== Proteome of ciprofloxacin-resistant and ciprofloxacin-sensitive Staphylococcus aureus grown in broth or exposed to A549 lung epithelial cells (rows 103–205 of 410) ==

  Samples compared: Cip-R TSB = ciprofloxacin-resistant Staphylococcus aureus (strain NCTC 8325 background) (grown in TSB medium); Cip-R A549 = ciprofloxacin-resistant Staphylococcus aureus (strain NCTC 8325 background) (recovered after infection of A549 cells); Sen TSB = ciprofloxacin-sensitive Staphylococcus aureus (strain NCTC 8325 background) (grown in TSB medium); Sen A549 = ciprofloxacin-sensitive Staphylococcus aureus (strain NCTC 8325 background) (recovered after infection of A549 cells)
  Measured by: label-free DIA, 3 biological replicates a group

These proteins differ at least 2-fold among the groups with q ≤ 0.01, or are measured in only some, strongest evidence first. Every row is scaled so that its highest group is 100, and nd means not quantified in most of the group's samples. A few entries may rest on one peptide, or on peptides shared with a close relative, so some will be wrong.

gene_name,accession,protein,Cip-R TSB,Cip-R A549,Sen TSB,Sen A549
SAOUHSC_00139,Q2G1I3,Acyl-CoA dehydrogenase,100,45,15,16
fhs,Q2G296,Formate--tetrahydrofolate ligase,29,95,67,100
SAOUHSC_02433,Q2FW73,Alanine racemase N-terminal domain-containing protein,51,25,100,22
ureF,Q2G2K7,Urease accessory protein UreF,100,41,11,17
SAOUHSC_02980,Q2G220,Isochorismatase-like domain-containing protein,18,51,58,100
SAOUHSC_00326,Q2G130,Deferrochelatase,100,87,14,42
SAOUHSC_02381,Q2FWB7,Ferritin/DPS domain-containing protein,37,21,100,43
SAOUHSC_02682,Q2FVM0,uroporphyrinogen-III C-methyltransferase,38,66,12,100
SAOUHSC_00196,Q2G1C9,enoyl-CoA hydratase,nd,7,100,51
rpmE2,Q2FWD8,Large ribosomal subunit protein bL31B,80,26,100,26
sarV,Q2FVY9,HTH-type transcriptional regulator SarV,100,92,17,27
SAOUHSC_02742,Q2FVH0,"Amino acid transporter, putative",17,100,19,45
guaC,Q2FYU4,GMP reductase,25,55,33,100
rplJ,Q2G0N9,Large ribosomal subunit protein uL10,72,30,100,49
SAOUHSC_00284,Q2G170,"5'-nucleotidase, lipoprotein e(P4) family",26,84,40,100
SAOUHSC_00652,Q2G1Z3,"Iron compound ABC transporter, ATP-binding protein",95,31,100,45
isaB,Q2FUX3,Immunodominant staphylococcal antigen B,32,100,22,36
pgk,Q2G031,Phosphoglycerate kinase,39,100,31,100
SAOUHSC_00708,Q2G239,"Fructose specific permease, putative",100,88,40,20
SAOUHSC_02071,Q2FX34,"Single-strand DNA-binding protein, putative",nd,12,100,32
nikA,Q2G2P5,Nickel-binding protein NikA,100,65,36,19
tarK,Q2G1C2,Teichoic acid ribitol-phosphate polymerase TarK,30,100,34,84
SAOUHSC_01336,Q2FYT9,UPF0291 protein SAOUHSC_01336,85,31,100,47
ugtP,Q2FZP7,Processive diacylglycerol beta-glucosyltransferase,78,24,100,29
groES,Q2FWN3,Co-chaperonin GroES,34,33,100,12
ureD,Q2G272,Urease accessory protein UreD,100,83,12,11
hptS,Q2G1E0,Sensor protein kinase HptS,nd,75,15,100
dacA,Q2FW92,Diadenylate cyclase,60,100,26,84
SAOUHSC_01799,Q2FXN7,Sensor protein kinase WalK,100,29,19,55
SAOUHSC_02265,Q2FWM4,Accessory gene regulator protein A,22,50,41,100
SAOUHSC_01347,Q2FYS9,Aconitate hydratase,24,100,34,47
SAOUHSC_02443,Q2FW64,Alkaline shock response membrane anchor protein AmaP,28,100,56,63
SAOUHSC_00197,Q2G1C8,Glutaryl-CoA dehydrogenase,13,10,100,37
SAOUHSC_02382,Q2FWB6,DUF393 domain-containing protein,27,69,41,100
rot,Q9RFJ6,HTH-type transcriptional regulator rot,33,100,54,89
SAOUHSC_02994,Q2FUV7,DoxX family protein,19,100,nd,41
SAOUHSC_02460,Q2FW57,NADP-dependent oxidoreductase domain-containing protein,29,82,61,100
SAOUHSC_01427,Q2FYL3,Probable CtpA-like serine protease,25,100,25,53
gcvPB,Q2FY35,Probable glycine dehydrogenase (decarboxylating) subunit 2,34,100,42,68
rpsF,Q2G113,Small ribosomal subunit protein bS6,87,33,100,41
pdxT,Q2G0Q0,Pyridoxal 5'-phosphate synthase subunit PdxT,100,42,49,32
SAOUHSC_01814,Q2FXM1,UspA domain-containing protein,36,100,40,80
SAOUHSC_00422,Q2G0V3,"Trans-sulfuration enzyme family protein, putative",100,37,25,20
SAOUHSC_00951,Q2FZP9,Putative phosphoesterase SAOUHSC_00951,27,100,35,52
SAOUHSC_02942,Q2FV02,"Anaerobic ribonucleoside-triphosphate reductase, putative",25,50,21,100
SAOUHSC_01979,Q2FX98,HTH cro/C1-type domain-containing protein,100,32,74,40
esxA,Q2G189,Type VII secretion system extracellular protein A,23,33,100,71
SAOUHSC_00850,Q2FZY4,NIF system FeS cluster assembly NifU N-terminal domain-containing protein,98,30,100,33
isdB,Q2FZF0,Iron-regulated surface determinant protein B,34,22,100,52
SAOUHSC_00845,Q2FZY9,UPF0337 protein SAOUHSC_00845,18,54,100,43
SAOUHSC_02519,Q2FW01,N-acetyltransferase domain-containing protein,18,69,69,100
ribH,Q2FXG2,"6,7-dimethyl-8-ribityllumazine synthase",100,33,79,30
SAOUHSC_00711,Q2G2T9,HlyC/CorC family transporter,84,100,25,30
SAOUHSC_02759,Q2FVF5,DUF1307 domain-containing protein,30,100,33,67
SAOUHSC_02812,Q2G2L6,DUF2188 domain-containing protein,100,23,53,nd
odhB,Q2FYM2,Dihydrolipoyllysine-residue succinyltransferase component of 2-oxoglutarate dehydrogenase complex,100,50,28,32
SAOUHSC_03030,Q2FUS2,"Sodium, sulfate symporter, putative",30,81,46,100
SAOUHSC_00706,Q2G240,HTH deoR-type domain-containing protein,100,56,48,20
SAOUHSC_02272,Q2FWL7,Uncharacterized protein,100,24,36,nd
SAOUHSC_00025,Q2G253,Gram-positive cocci surface proteins LPxTG domain-containing protein,34,100,37,99
cntA,Q2FVE7,Metal-staphylopine-binding protein CntA,26,41,76,100
grpE,Q2FXZ1,Protein GrpE,57,36,100,48
SAOUHSC_00513,Q2G2M3,Putative TrmH family tRNA/rRNA methyltransferase,58,36,100,43
fnbA,P14738,Fibronectin-binding protein A,74,27,100,37
SAOUHSC_01858,Q2FXI8,tRNA-binding domain-containing protein,100,34,85,52
SAOUHSC_02650,Q2FVQ2,Uncharacterized lipoprotein SAOUHSC_02650,28,100,41,56
SAOUHSC_02839,Q2FV95,L-serine dehydratase,100,22,50,nd
SAOUHSC_02549,Q2FVX4,"Molybdenum ABC transporter, periplasmic molybdate-binding protein",34,100,34,74
sle1,Q2G0U9,N-acetylmuramoyl-L-alanine amidase sle1,19,55,82,100
SAOUHSC_00648,Q2G2E4,NupC/NupG family nucleoside CNT transporter,56,100,34,73
rplK,P0A0F4,Large ribosomal subunit protein uL11,96,36,100,53
SAOUHSC_02374,Q2FWC4,Peptidase M20 domain-containing protein 2,100,67,66,35
greA,Q2FXW7,Transcription elongation factor GreA,100,29,74,55
SAOUHSC_02677,Q2FVM5,GAF domain-containing protein,37,100,34,91
rsfS,Q2G298,Ribosomal silencing factor RsfS,90,30,100,40
SAOUHSC_02258,Q2FWN0,Nitroreductase domain-containing protein,36,33,100,62
SAOUHSC_00895,Q2FZU5,Glutamate dehydrogenase,27,76,67,100
folD,Q2FZJ6,Bifunctional protein FolD,30,100,32,50
essB,Q2G185,Type VII secretion system protein EssB,18,32,49,100
SAOUHSC_02681,Q2FVM1,nitrate reductase (quinone),32,100,45,100
ptsG,Q2G1G8,PTS system glucose-specific EIICBA component,36,77,55,100
lacR,P0A0Q0,Lactose phosphotransferase system repressor,28,90,51,100
floA,Q2FXZ9,Flotillin-like protein FloA,45,100,45,89
SAOUHSC_01679,Q2FXZ6,Threonylcarbamoyladenosine tRNA methylthiotransferase MtaB,100,60,32,81
bioA,Q2FVJ6,Adenosylmethionine-8-amino-7-oxononanoate aminotransferase,21,50,nd,100
nfrA,Q2G0Z5,NADPH-dependent oxidoreductase,78,100,45,33
adk,Q2FW27,Adenylate kinase,86,32,100,50
SAOUHSC_00488,Q2G0Q8,Cysteine synthase,95,38,100,43
SAOUHSC_00699,Q2G0A6,"Deoxyribodipyrimidine photolyase, putative",21,100,37,93
SAOUHSC_00794,Q2G033,Glycolytic operon regulator,44,99,48,100
thrS,Q2FXP7,Threonine--tRNA ligase,29,22,21,100
SAOUHSC_02687,Q2G1V0,"Formate/nitrite transporter, putative",39,78,34,100
spx,Q2G1U6,Global transcriptional regulator Spx,69,48,100,31
frr,Q2FZ21,Ribosome-recycling factor,100,41,84,35
def,Q2FZG6,Peptide deformylase,95,43,100,51
SAOUHSC_00873,Q2FZW2,NIF system FeS cluster assembly NifU C-terminal domain-containing protein,67,33,100,36
SAOUHSC_02908,Q2FV31,Probable ketoamine kinase SAOUHSC_02908,29,100,45,74
gatC,Q2FWY8,Aspartyl/glutamyl-tRNA(Asn/Gln) amidotransferase subunit C,100,25,67,44
SAOUHSC_00202,Q2G2P4,DUF488 domain-containing protein,34,100,22,28
SAOUHSC_00367,Q2G0Z4,L-cystine uptake protein TcyP,100,48,82,31
SAOUHSC_01320,Q2FYV4,Homoserine dehydrogenase,22,37,41,100
sucC,Q2FZ37,Succinate--CoA ligase [ADP-forming] subunit beta,44,100,41,62
SAOUHSC_00795,Q2G032,Glyceraldehyde-3-phosphate dehydrogenase,48,100,40,91